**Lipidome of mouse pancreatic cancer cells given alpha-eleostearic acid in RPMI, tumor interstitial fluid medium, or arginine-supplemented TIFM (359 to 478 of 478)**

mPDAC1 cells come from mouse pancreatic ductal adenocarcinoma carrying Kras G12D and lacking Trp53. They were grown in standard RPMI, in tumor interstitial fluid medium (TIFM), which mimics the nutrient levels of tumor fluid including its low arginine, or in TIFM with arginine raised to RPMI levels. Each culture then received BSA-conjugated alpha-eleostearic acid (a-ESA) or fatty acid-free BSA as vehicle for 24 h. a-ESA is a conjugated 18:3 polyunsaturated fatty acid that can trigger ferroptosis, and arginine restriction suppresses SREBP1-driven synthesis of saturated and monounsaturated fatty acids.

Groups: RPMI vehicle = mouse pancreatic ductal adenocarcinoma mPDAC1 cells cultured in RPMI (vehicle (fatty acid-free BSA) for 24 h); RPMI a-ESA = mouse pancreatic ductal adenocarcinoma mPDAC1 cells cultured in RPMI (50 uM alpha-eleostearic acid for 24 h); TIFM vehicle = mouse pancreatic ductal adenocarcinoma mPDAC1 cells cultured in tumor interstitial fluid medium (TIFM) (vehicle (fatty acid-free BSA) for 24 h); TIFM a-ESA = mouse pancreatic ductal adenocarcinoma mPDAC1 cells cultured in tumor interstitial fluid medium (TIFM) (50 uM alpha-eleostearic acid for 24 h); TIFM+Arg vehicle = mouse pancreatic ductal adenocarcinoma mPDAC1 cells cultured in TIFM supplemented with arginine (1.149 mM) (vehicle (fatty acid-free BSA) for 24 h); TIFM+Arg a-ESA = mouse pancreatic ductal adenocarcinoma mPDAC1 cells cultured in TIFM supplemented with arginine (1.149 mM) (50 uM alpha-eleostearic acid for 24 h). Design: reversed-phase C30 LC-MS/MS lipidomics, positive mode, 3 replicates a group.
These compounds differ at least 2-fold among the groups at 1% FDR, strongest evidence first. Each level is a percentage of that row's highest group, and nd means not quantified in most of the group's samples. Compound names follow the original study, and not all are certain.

{"molecule": "PC O-18:4/22:1", "RPMI vehicle": 100, "RPMI a-ESA": 49, "TIFM vehicle": 43, "TIFM a-ESA": 19, "TIFM+Arg vehicle": 47, "TIFM+Arg a-ESA": 24}
{"molecule": "PC 14:0_15:1", "RPMI vehicle": 82, "RPMI a-ESA": 41, "TIFM vehicle": 100, "TIFM a-ESA": 32, "TIFM+Arg vehicle": 39, "TIFM+Arg a-ESA": 21}
{"molecule": "CE 18:2", "RPMI vehicle": 40, "RPMI a-ESA": 33, "TIFM vehicle": 87, "TIFM a-ESA": 47, "TIFM+Arg vehicle": 100, "TIFM+Arg a-ESA": 78}
{"molecule": "TG 17:1_18:1_20:1", "RPMI vehicle": 29, "RPMI a-ESA": 21, "TIFM vehicle": 100, "TIFM a-ESA": 41, "TIFM+Arg vehicle": 51, "TIFM+Arg a-ESA": 34}
{"molecule": "TG 16:0_16:0_24:0", "RPMI vehicle": 32, "RPMI a-ESA": 18, "TIFM vehicle": 100, "TIFM a-ESA": 61, "TIFM+Arg vehicle": 63, "TIFM+Arg a-ESA": 42}
{"molecule": "TG O-16:1_14:0_16:0", "RPMI vehicle": 100, "RPMI a-ESA": 62, "TIFM vehicle": 50, "TIFM a-ESA": 29, "TIFM+Arg vehicle": 34, "TIFM+Arg a-ESA": 25}
{"molecule": "Cer 18:2;O2/24:0", "RPMI vehicle": 65, "RPMI a-ESA": 32, "TIFM vehicle": 100, "TIFM a-ESA": 39, "TIFM+Arg vehicle": 60, "TIFM+Arg a-ESA": 30}
{"molecule": "PC 32:0", "RPMI vehicle": 100, "RPMI a-ESA": 40, "TIFM vehicle": 66, "TIFM a-ESA": 29, "TIFM+Arg vehicle": 72, "TIFM+Arg a-ESA": 38}
{"molecule": "PE O-38:6", "RPMI vehicle": 49, "RPMI a-ESA": 22, "TIFM vehicle": 99, "TIFM a-ESA": 50, "TIFM+Arg vehicle": 100, "TIFM+Arg a-ESA": 60}
{"molecule": "PE P-18:1/18:2", "RPMI vehicle": 69, "RPMI a-ESA": 31, "TIFM vehicle": 100, "TIFM a-ESA": 38, "TIFM+Arg vehicle": 46, "TIFM+Arg a-ESA": 26}
{"molecule": "PC O-31:1", "RPMI vehicle": 100, "RPMI a-ESA": 35, "TIFM vehicle": 34, "TIFM a-ESA": 13, "TIFM+Arg vehicle": 27, "TIFM+Arg a-ESA": 14}
{"molecule": "PC 20:5_17:1", "RPMI vehicle": 38, "RPMI a-ESA": 20, "TIFM vehicle": 100, "TIFM a-ESA": 60, "TIFM+Arg vehicle": 65, "TIFM+Arg a-ESA": 45}
{"molecule": "PC 44:9", "RPMI vehicle": 83, "RPMI a-ESA": 26, "TIFM vehicle": 88, "TIFM a-ESA": 36, "TIFM+Arg vehicle": 100, "TIFM+Arg a-ESA": 65}
{"molecule": "PC 31:2", "RPMI vehicle": 100, "RPMI a-ESA": 44, "TIFM vehicle": 72, "TIFM a-ESA": 29, "TIFM+Arg vehicle": 48, "TIFM+Arg a-ESA": 23}
{"molecule": "PC 31:0", "RPMI vehicle": 72, "RPMI a-ESA": 25, "TIFM vehicle": 100, "TIFM a-ESA": 35, "TIFM+Arg vehicle": 52, "TIFM+Arg a-ESA": 30}
{"molecule": "PC O-14:1_22:6", "RPMI vehicle": 45, "RPMI a-ESA": 15, "TIFM vehicle": 100, "TIFM a-ESA": 46, "TIFM+Arg vehicle": 70, "TIFM+Arg a-ESA": 42}
{"molecule": "PE P-16:0_16:0", "RPMI vehicle": 41, "RPMI a-ESA": 20, "TIFM vehicle": 55, "TIFM a-ESA": 19, "TIFM+Arg vehicle": 100, "TIFM+Arg a-ESA": 54}
{"molecule": "TG 18:2_22:6_22:6", "RPMI vehicle": 23, "RPMI a-ESA": 43, "TIFM vehicle": 42, "TIFM a-ESA": 92, "TIFM+Arg vehicle": 29, "TIFM+Arg a-ESA": 100}
{"molecule": "PE P-18:0_22:5", "RPMI vehicle": 53, "RPMI a-ESA": 25, "TIFM vehicle": 89, "TIFM a-ESA": 42, "TIFM+Arg vehicle": 100, "TIFM+Arg a-ESA": 71}
{"molecule": "TG P-6:0_12:0_18:1", "RPMI vehicle": 100, "RPMI a-ESA": 62, "TIFM vehicle": 49, "TIFM a-ESA": 28, "TIFM+Arg vehicle": 41, "TIFM+Arg a-ESA": 32}
{"molecule": "TG 16:0_16:1_21:0", "RPMI vehicle": 35, "RPMI a-ESA": 19, "TIFM vehicle": 100, "TIFM a-ESA": 36, "TIFM+Arg vehicle": 71, "TIFM+Arg a-ESA": 46}
{"molecule": "PC 42:3", "RPMI vehicle": 21, "RPMI a-ESA": 8, "TIFM vehicle": 100, "TIFM a-ESA": 17, "TIFM+Arg vehicle": 39, "TIFM+Arg a-ESA": 17}
{"molecule": "CAR 14:0", "RPMI vehicle": 18, "RPMI a-ESA": 44, "TIFM vehicle": 70, "TIFM a-ESA": 62, "TIFM+Arg vehicle": 66, "TIFM+Arg a-ESA": 100}
{"molecule": "DG 18:1_18:1", "RPMI vehicle": 100, "RPMI a-ESA": 62, "TIFM vehicle": 49, "TIFM a-ESA": 29, "TIFM+Arg vehicle": 42, "TIFM+Arg a-ESA": 32}
{"molecule": "PC 16:0_15:1", "RPMI vehicle": 68, "RPMI a-ESA": 20, "TIFM vehicle": 100, "TIFM a-ESA": 29, "TIFM+Arg vehicle": 54, "TIFM+Arg a-ESA": 27}
{"molecule": "PC 14:0_16:0", "RPMI vehicle": 100, "RPMI a-ESA": 48, "TIFM vehicle": 82, "TIFM a-ESA": 37, "TIFM+Arg vehicle": 71, "TIFM+Arg a-ESA": 35}
{"molecule": "PC 32:2", "RPMI vehicle": 40, "RPMI a-ESA": 19, "TIFM vehicle": 100, "TIFM a-ESA": 37, "TIFM+Arg vehicle": 65, "TIFM+Arg a-ESA": 32}
{"molecule": "DG 16:0_20:3", "RPMI vehicle": 49, "RPMI a-ESA": 100, "TIFM vehicle": 50, "TIFM a-ESA": 31, "TIFM+Arg vehicle": 25, "TIFM+Arg a-ESA": 32}
{"molecule": "PC 34:4", "RPMI vehicle": 39, "RPMI a-ESA": 68, "TIFM vehicle": 48, "TIFM a-ESA": 100, "TIFM+Arg vehicle": 37, "TIFM+Arg a-ESA": 87}
{"molecule": "TG 20:3_22:4_22:5", "RPMI vehicle": 14, "RPMI a-ESA": 21, "TIFM vehicle": 100, "TIFM a-ESA": 53, "TIFM+Arg vehicle": 66, "TIFM+Arg a-ESA": 66}
{"molecule": "PC 20:4_18:1", "RPMI vehicle": 100, "RPMI a-ESA": 36, "TIFM vehicle": 75, "TIFM a-ESA": 32, "TIFM+Arg vehicle": 73, "TIFM+Arg a-ESA": 45}
{"molecule": "PE 32:0", "RPMI vehicle": 92, "RPMI a-ESA": 35, "TIFM vehicle": 82, "TIFM a-ESA": 32, "TIFM+Arg vehicle": 100, "TIFM+Arg a-ESA": 48}
{"molecule": "TG 18:1_18:4_20:4", "RPMI vehicle": 26, "RPMI a-ESA": 39, "TIFM vehicle": 64, "TIFM a-ESA": 100, "TIFM+Arg vehicle": 23, "TIFM+Arg a-ESA": 77}
{"molecule": "PC 31:1", "RPMI vehicle": 100, "RPMI a-ESA": 75, "TIFM vehicle": 37, "TIFM a-ESA": 23, "TIFM+Arg vehicle": 36, "TIFM+Arg a-ESA": 21}
{"molecule": "TG 19:0_39:6", "RPMI vehicle": 39, "RPMI a-ESA": 20, "TIFM vehicle": 100, "TIFM a-ESA": 42, "TIFM+Arg vehicle": 52, "TIFM+Arg a-ESA": 41}
{"molecule": "SM 36:2;O2", "RPMI vehicle": 59, "RPMI a-ESA": 17, "TIFM vehicle": 100, "TIFM a-ESA": 36, "TIFM+Arg vehicle": 79, "TIFM+Arg a-ESA": 57}
{"molecule": "LPC 30:1", "RPMI vehicle": 64, "RPMI a-ESA": 8, "TIFM vehicle": 100, "TIFM a-ESA": 21, "TIFM+Arg vehicle": 30, "TIFM+Arg a-ESA": 20}
{"molecule": "LPE 20:3", "RPMI vehicle": 13, "RPMI a-ESA": 13, "TIFM vehicle": 100, "TIFM a-ESA": 64, "TIFM+Arg vehicle": 42, "TIFM+Arg a-ESA": 7}
{"molecule": "PE 20:4_16:1", "RPMI vehicle": 100, "RPMI a-ESA": 36, "TIFM vehicle": 74, "TIFM a-ESA": 40, "TIFM+Arg vehicle": 69, "TIFM+Arg a-ESA": 37}
{"molecule": "PC 38:5", "RPMI vehicle": 100, "RPMI a-ESA": 37, "TIFM vehicle": 76, "TIFM a-ESA": 33, "TIFM+Arg vehicle": 73, "TIFM+Arg a-ESA": 45}
{"molecule": "HexCer 36:4;O2", "RPMI vehicle": 23, "RPMI a-ESA": 18, "TIFM vehicle": 100, "TIFM a-ESA": 65, "TIFM+Arg vehicle": 68, "TIFM+Arg a-ESA": 53}
{"molecule": "PE 38:8", "RPMI vehicle": 100, "RPMI a-ESA": 34, "TIFM vehicle": 64, "TIFM a-ESA": 31, "TIFM+Arg vehicle": 63, "TIFM+Arg a-ESA": 25}
{"molecule": "PE O-18:2_20:2", "RPMI vehicle": 100, "RPMI a-ESA": 37, "TIFM vehicle": 99, "TIFM a-ESA": 37, "TIFM+Arg vehicle": 56, "TIFM+Arg a-ESA": 30}
{"molecule": "PC 22:6_16:0", "RPMI vehicle": 100, "RPMI a-ESA": 35, "TIFM vehicle": 74, "TIFM a-ESA": 27, "TIFM+Arg vehicle": 65, "TIFM+Arg a-ESA": 31}
{"molecule": "PE 23:4", "RPMI vehicle": 47, "RPMI a-ESA": 26, "TIFM vehicle": 76, "TIFM a-ESA": 43, "TIFM+Arg vehicle": 100, "TIFM+Arg a-ESA": 71}
{"molecule": "PC 37:6", "RPMI vehicle": 58, "RPMI a-ESA": 26, "TIFM vehicle": 88, "TIFM a-ESA": 50, "TIFM+Arg vehicle": 100, "TIFM+Arg a-ESA": 48}
{"molecule": "PC 36:0", "RPMI vehicle": 91, "RPMI a-ESA": 43, "TIFM vehicle": 82, "TIFM a-ESA": 40, "TIFM+Arg vehicle": 100, "TIFM+Arg a-ESA": 69}
{"molecule": "PC P-18:4_18:1", "RPMI vehicle": 16, "RPMI a-ESA": 100, "TIFM vehicle": 34, "TIFM a-ESA": 30, "TIFM+Arg vehicle": 21, "TIFM+Arg a-ESA": 25}
{"molecule": "PE O-18:2_20:1", "RPMI vehicle": 100, "RPMI a-ESA": 56, "TIFM vehicle": 73, "TIFM a-ESA": 30, "TIFM+Arg vehicle": 85, "TIFM+Arg a-ESA": 54}
{"molecule": "PA O-22:3_18:1", "RPMI vehicle": 100, "RPMI a-ESA": 57, "TIFM vehicle": 76, "TIFM a-ESA": 30, "TIFM+Arg vehicle": 87, "TIFM+Arg a-ESA": 55}
{"molecule": "SM 42:4;O2", "RPMI vehicle": 25, "RPMI a-ESA": 31, "TIFM vehicle": 100, "TIFM a-ESA": 79, "TIFM+Arg vehicle": 51, "TIFM+Arg a-ESA": 61}
{"molecule": "DG 20:1_20:4", "RPMI vehicle": 46, "RPMI a-ESA": 19, "TIFM vehicle": 100, "TIFM a-ESA": 43, "TIFM+Arg vehicle": 74, "TIFM+Arg a-ESA": 51}
{"molecule": "PC O-37:8", "RPMI vehicle": 49, "RPMI a-ESA": 25, "TIFM vehicle": 80, "TIFM a-ESA": 52, "TIFM+Arg vehicle": 100, "TIFM+Arg a-ESA": 74}
{"molecule": "PC 16:0_16:1", "RPMI vehicle": 76, "RPMI a-ESA": 38, "TIFM vehicle": 100, "TIFM a-ESA": 51, "TIFM+Arg vehicle": 51, "TIFM+Arg a-ESA": 34}
{"molecule": "CE 22:4", "RPMI vehicle": 100, "RPMI a-ESA": 35, "TIFM vehicle": 77, "TIFM a-ESA": 29, "TIFM+Arg vehicle": 52, "TIFM+Arg a-ESA": 33}
{"molecule": "PC 39:7", "RPMI vehicle": 100, "RPMI a-ESA": 51, "TIFM vehicle": 58, "TIFM a-ESA": 34, "TIFM+Arg vehicle": 73, "TIFM+Arg a-ESA": 40}
{"molecule": "PC P-15:2_22:6", "RPMI vehicle": 67, "RPMI a-ESA": 66, "TIFM vehicle": 86, "TIFM a-ESA": 23, "TIFM+Arg vehicle": 100, "TIFM+Arg a-ESA": 16}
{"molecule": "LPC 29:1", "RPMI vehicle": 34, "RPMI a-ESA": 20, "TIFM vehicle": 100, "TIFM a-ESA": 44, "TIFM+Arg vehicle": 43, "TIFM+Arg a-ESA": 35}
{"molecule": "PE 39:7", "RPMI vehicle": 57, "RPMI a-ESA": 24, "TIFM vehicle": 66, "TIFM a-ESA": 31, "TIFM+Arg vehicle": 100, "TIFM+Arg a-ESA": 65}
{"molecule": "TG O-18:0_14:0_14:0", "RPMI vehicle": 100, "RPMI a-ESA": 67, "TIFM vehicle": 66, "TIFM a-ESA": 38, "TIFM+Arg vehicle": 43, "TIFM+Arg a-ESA": 32}
{"molecule": "PC 17:0_18:1", "RPMI vehicle": 29, "RPMI a-ESA": 9, "TIFM vehicle": 100, "TIFM a-ESA": 32, "TIFM+Arg vehicle": 27, "TIFM+Arg a-ESA": 15}
{"molecule": "PC 16:1_18:1", "RPMI vehicle": 100, "RPMI a-ESA": 35, "TIFM vehicle": 93, "TIFM a-ESA": 37, "TIFM+Arg vehicle": 68, "TIFM+Arg a-ESA": 38}
{"molecule": "TG 14:0_18:1_24:3", "RPMI vehicle": 28, "RPMI a-ESA": 29, "TIFM vehicle": 100, "TIFM a-ESA": 60, "TIFM+Arg vehicle": 44, "TIFM+Arg a-ESA": 48}
{"molecule": "TG 16:1_16:1_18:3", "RPMI vehicle": 55, "RPMI a-ESA": 100, "TIFM vehicle": 43, "TIFM a-ESA": 80, "TIFM+Arg vehicle": 32, "TIFM+Arg a-ESA": 85}
{"molecule": "PC 35:4", "RPMI vehicle": 37, "RPMI a-ESA": 47, "TIFM vehicle": 67, "TIFM a-ESA": 100, "TIFM+Arg vehicle": 42, "TIFM+Arg a-ESA": 80}
{"molecule": "TG O-4:0_16:0_18:4", "RPMI vehicle": 100, "RPMI a-ESA": 57, "TIFM vehicle": 51, "TIFM a-ESA": 32, "TIFM+Arg vehicle": 48, "TIFM+Arg a-ESA": 40}
{"molecule": "TG 18:1_18:1_20:5", "RPMI vehicle": 31, "RPMI a-ESA": 25, "TIFM vehicle": 100, "TIFM a-ESA": 67, "TIFM+Arg vehicle": 51, "TIFM+Arg a-ESA": 57}
{"molecule": "LPC 29:0", "RPMI vehicle": 100, "RPMI a-ESA": 33, "TIFM vehicle": 96, "TIFM a-ESA": 45, "TIFM+Arg vehicle": 44, "TIFM+Arg a-ESA": 27}
{"molecule": "TG 18:1_20:1_22:4", "RPMI vehicle": 20, "RPMI a-ESA": 17, "TIFM vehicle": 100, "TIFM a-ESA": 15, "TIFM+Arg vehicle": 47, "TIFM+Arg a-ESA": 34}
{"molecule": "PC O-40:3", "RPMI vehicle": 100, "RPMI a-ESA": 67, "TIFM vehicle": 53, "TIFM a-ESA": 32, "TIFM+Arg vehicle": 33, "TIFM+Arg a-ESA": 20}
{"molecule": "TG 16:0_17:0_20:4", "RPMI vehicle": 34, "RPMI a-ESA": 42, "TIFM vehicle": 66, "TIFM a-ESA": 100, "TIFM+Arg vehicle": 43, "TIFM+Arg a-ESA": 65}
{"molecule": "TG 16:0_18:0_19:1", "RPMI vehicle": 29, "RPMI a-ESA": 26, "TIFM vehicle": 100, "TIFM a-ESA": 48, "TIFM+Arg vehicle": 63, "TIFM+Arg a-ESA": 41}
{"molecule": "DG 16:0_20:4", "RPMI vehicle": 70, "RPMI a-ESA": 100, "TIFM vehicle": 52, "TIFM a-ESA": 91, "TIFM+Arg vehicle": 35, "TIFM+Arg a-ESA": 80}
{"molecule": "PC 41:7", "RPMI vehicle": 100, "RPMI a-ESA": 47, "TIFM vehicle": 64, "TIFM a-ESA": 31, "TIFM+Arg vehicle": 75, "TIFM+Arg a-ESA": 40}
{"molecule": "TG 15:0_20:1_22:1", "RPMI vehicle": 17, "RPMI a-ESA": 10, "TIFM vehicle": 100, "TIFM a-ESA": 54, "TIFM+Arg vehicle": 44, "TIFM+Arg a-ESA": 23}
{"molecule": "LPE 20:4", "RPMI vehicle": 16, "RPMI a-ESA": 16, "TIFM vehicle": 100, "TIFM a-ESA": 64, "TIFM+Arg vehicle": 61, "TIFM+Arg a-ESA": 10}
{"molecule": "CE 18:0", "RPMI vehicle": 41, "RPMI a-ESA": 25, "TIFM vehicle": 100, "TIFM a-ESA": 59, "TIFM+Arg vehicle": 91, "TIFM+Arg a-ESA": 75}
{"molecule": "DG 18:1_22:6", "RPMI vehicle": 100, "RPMI a-ESA": 72, "TIFM vehicle": 40, "TIFM a-ESA": 36, "TIFM+Arg vehicle": 37, "TIFM+Arg a-ESA": 47}
{"molecule": "DG 18:0_18:1", "RPMI vehicle": 100, "RPMI a-ESA": 68, "TIFM vehicle": 54, "TIFM a-ESA": 31, "TIFM+Arg vehicle": 47, "TIFM+Arg a-ESA": 45}
{"molecule": "TG 18:1_19:0_20:3", "RPMI vehicle": 37, "RPMI a-ESA": 29, "TIFM vehicle": 100, "TIFM a-ESA": 63, "TIFM+Arg vehicle": 42, "TIFM+Arg a-ESA": 40}
{"molecule": "TG 19:1_35:4", "RPMI vehicle": 44, "RPMI a-ESA": 45, "TIFM vehicle": 56, "TIFM a-ESA": 100, "TIFM+Arg vehicle": 45, "TIFM+Arg a-ESA": 67}
{"molecule": "PC 39:6", "RPMI vehicle": 100, "RPMI a-ESA": 70, "TIFM vehicle": 41, "TIFM a-ESA": 30, "TIFM+Arg vehicle": 51, "TIFM+Arg a-ESA": 38}
{"molecule": "PC 29:0", "RPMI vehicle": 100, "RPMI a-ESA": 79, "TIFM vehicle": 36, "TIFM a-ESA": 26, "TIFM+Arg vehicle": 43, "TIFM+Arg a-ESA": 25}
{"molecule": "PC 22:5_18:0", "RPMI vehicle": 100, "RPMI a-ESA": 44, "TIFM vehicle": 98, "TIFM a-ESA": 45, "TIFM+Arg vehicle": 95, "TIFM+Arg a-ESA": 58}
{"molecule": "PC O-35:7", "RPMI vehicle": 18, "RPMI a-ESA": 10, "TIFM vehicle": 100, "TIFM a-ESA": 43, "TIFM+Arg vehicle": 45, "TIFM+Arg a-ESA": 36}
{"molecule": "LPC 22:4", "RPMI vehicle": 100, "RPMI a-ESA": 70, "TIFM vehicle": 45, "TIFM a-ESA": 27, "TIFM+Arg vehicle": 47, "TIFM+Arg a-ESA": 10}
{"molecule": "PC O-34:3", "RPMI vehicle": 100, "RPMI a-ESA": 52, "TIFM vehicle": 81, "TIFM a-ESA": 46, "TIFM+Arg vehicle": 41, "TIFM+Arg a-ESA": 29}
{"molecule": "PC O-42:6", "RPMI vehicle": 96, "RPMI a-ESA": 52, "TIFM vehicle": 89, "TIFM a-ESA": 42, "TIFM+Arg vehicle": 100, "TIFM+Arg a-ESA": 78}
{"molecule": "Cholesterol", "RPMI vehicle": 41, "RPMI a-ESA": 42, "TIFM vehicle": 97, "TIFM a-ESA": 52, "TIFM+Arg vehicle": 100, "TIFM+Arg a-ESA": 86}
{"molecule": "PC 33:1", "RPMI vehicle": 100, "RPMI a-ESA": 77, "TIFM vehicle": 46, "TIFM a-ESA": 36, "TIFM+Arg vehicle": 45, "TIFM+Arg a-ESA": 30}
{"molecule": "PC O-31:0", "RPMI vehicle": 94, "RPMI a-ESA": 100, "TIFM vehicle": 23, "TIFM a-ESA": 29, "TIFM+Arg vehicle": 25, "TIFM+Arg a-ESA": 23}
{"molecule": "TG 18:2_22:6_24:1", "RPMI vehicle": 41, "RPMI a-ESA": 33, "TIFM vehicle": 87, "TIFM a-ESA": 57, "TIFM+Arg vehicle": 100, "TIFM+Arg a-ESA": 76}
{"molecule": "Cer 18:1;O2/24:1", "RPMI vehicle": 100, "RPMI a-ESA": 67, "TIFM vehicle": 88, "TIFM a-ESA": 44, "TIFM+Arg vehicle": 82, "TIFM+Arg a-ESA": 57}
{"molecule": "TG 18:1_20:4_21:1", "RPMI vehicle": 32, "RPMI a-ESA": 12, "TIFM vehicle": 100, "TIFM a-ESA": 58, "TIFM+Arg vehicle": 45, "TIFM+Arg a-ESA": 56}
{"molecule": "PE 38:6", "RPMI vehicle": 100, "RPMI a-ESA": 40, "TIFM vehicle": 50, "TIFM a-ESA": 54, "TIFM+Arg vehicle": 76, "TIFM+Arg a-ESA": 58}
{"molecule": "PC 40:6", "RPMI vehicle": 100, "RPMI a-ESA": 40, "TIFM vehicle": 91, "TIFM a-ESA": 40, "TIFM+Arg vehicle": 72, "TIFM+Arg a-ESA": 42}
{"molecule": "PC O-39:9", "RPMI vehicle": 58, "RPMI a-ESA": 29, "TIFM vehicle": 46, "TIFM a-ESA": 28, "TIFM+Arg vehicle": 100, "TIFM+Arg a-ESA": 74}
{"molecule": "CE 24:3", "RPMI vehicle": 77, "RPMI a-ESA": 22, "TIFM vehicle": 100, "TIFM a-ESA": 38, "TIFM+Arg vehicle": 50, "TIFM+Arg a-ESA": 27}
{"molecule": "TG 14:0_16:1_18:1", "RPMI vehicle": 100, "RPMI a-ESA": 74, "TIFM vehicle": 76, "TIFM a-ESA": 49, "TIFM+Arg vehicle": 86, "TIFM+Arg a-ESA": 61}
{"molecule": "PE 38:4", "RPMI vehicle": 36, "RPMI a-ESA": 64, "TIFM vehicle": 40, "TIFM a-ESA": 100, "TIFM+Arg vehicle": 31, "TIFM+Arg a-ESA": 98}
{"molecule": "Cer 18:1;O2/20:0", "RPMI vehicle": 41, "RPMI a-ESA": 52, "TIFM vehicle": 68, "TIFM a-ESA": 57, "TIFM+Arg vehicle": 92, "TIFM+Arg a-ESA": 100}
{"molecule": "CE 20:2", "RPMI vehicle": 38, "RPMI a-ESA": 43, "TIFM vehicle": 71, "TIFM a-ESA": 45, "TIFM+Arg vehicle": 100, "TIFM+Arg a-ESA": 78}
{"molecule": "PE 39:5", "RPMI vehicle": 90, "RPMI a-ESA": 100, "TIFM vehicle": 82, "TIFM a-ESA": 28, "TIFM+Arg vehicle": 31, "TIFM+Arg a-ESA": 29}
{"molecule": "PC 33:0", "RPMI vehicle": 100, "RPMI a-ESA": 94, "TIFM vehicle": 40, "TIFM a-ESA": 33, "TIFM+Arg vehicle": 63, "TIFM+Arg a-ESA": 42}
{"molecule": "PC 40:8", "RPMI vehicle": 35, "RPMI a-ESA": 40, "TIFM vehicle": 100, "TIFM a-ESA": 35, "TIFM+Arg vehicle": 92, "TIFM+Arg a-ESA": 59}
{"molecule": "TG 16:0_18:2_20:4", "RPMI vehicle": 48, "RPMI a-ESA": 59, "TIFM vehicle": 65, "TIFM a-ESA": 100, "TIFM+Arg vehicle": 49, "TIFM+Arg a-ESA": 79}
{"molecule": "PE 36:4", "RPMI vehicle": 37, "RPMI a-ESA": 32, "TIFM vehicle": 100, "TIFM a-ESA": 73, "TIFM+Arg vehicle": 85, "TIFM+Arg a-ESA": 61}
{"molecule": "TG 18:0_30:1", "RPMI vehicle": 100, "RPMI a-ESA": 64, "TIFM vehicle": 73, "TIFM a-ESA": 41, "TIFM+Arg vehicle": 100, "TIFM+Arg a-ESA": 73}
{"molecule": "TG 16:1_16:1_17:1", "RPMI vehicle": 72, "RPMI a-ESA": 67, "TIFM vehicle": 95, "TIFM a-ESA": 42, "TIFM+Arg vehicle": 100, "TIFM+Arg a-ESA": 76}
{"molecule": "TG 14:0_18:0_20:3", "RPMI vehicle": 100, "RPMI a-ESA": 88, "TIFM vehicle": 80, "TIFM a-ESA": 62, "TIFM+Arg vehicle": 70, "TIFM+Arg a-ESA": 45}
{"molecule": "LPC 17:1", "RPMI vehicle": 100, "RPMI a-ESA": 73, "TIFM vehicle": 79, "TIFM a-ESA": 47, "TIFM+Arg vehicle": 43, "TIFM+Arg a-ESA": 40}
{"molecule": "TG 16:0_34:2", "RPMI vehicle": 98, "RPMI a-ESA": 69, "TIFM vehicle": 67, "TIFM a-ESA": 40, "TIFM+Arg vehicle": 100, "TIFM+Arg a-ESA": 73}
{"molecule": "TG P-8:0_10:0_20:4", "RPMI vehicle": 100, "RPMI a-ESA": 64, "TIFM vehicle": 70, "TIFM a-ESA": 48, "TIFM+Arg vehicle": 68, "TIFM+Arg a-ESA": 54}
{"molecule": "DG 18:0_22:5", "RPMI vehicle": 100, "RPMI a-ESA": 72, "TIFM vehicle": 74, "TIFM a-ESA": 45, "TIFM+Arg vehicle": 65, "TIFM+Arg a-ESA": 60}
{"molecule": "PC 39:5", "RPMI vehicle": 100, "RPMI a-ESA": 70, "TIFM vehicle": 47, "TIFM a-ESA": 42, "TIFM+Arg vehicle": 72, "TIFM+Arg a-ESA": 60}
{"molecule": "TG 18:4_19:0_19:0", "RPMI vehicle": 33, "RPMI a-ESA": 45, "TIFM vehicle": 100, "TIFM a-ESA": 73, "TIFM+Arg vehicle": 50, "TIFM+Arg a-ESA": 67}
{"molecule": "PC P-37:9", "RPMI vehicle": 100, "RPMI a-ESA": 51, "TIFM vehicle": 78, "TIFM a-ESA": 48, "TIFM+Arg vehicle": 73, "TIFM+Arg a-ESA": 55}
{"molecule": "PC 17:0_22:6", "RPMI vehicle": 100, "RPMI a-ESA": 44, "TIFM vehicle": 64, "TIFM a-ESA": 71, "TIFM+Arg vehicle": 93, "TIFM+Arg a-ESA": 40}
{"molecule": "TG 17:0_32:1", "RPMI vehicle": 63, "RPMI a-ESA": 64, "TIFM vehicle": 77, "TIFM a-ESA": 41, "TIFM+Arg vehicle": 100, "TIFM+Arg a-ESA": 86}
{"molecule": "PC 20:4_21:0", "RPMI vehicle": 100, "RPMI a-ESA": 77, "TIFM vehicle": 58, "TIFM a-ESA": 50, "TIFM+Arg vehicle": 70, "TIFM+Arg a-ESA": 50}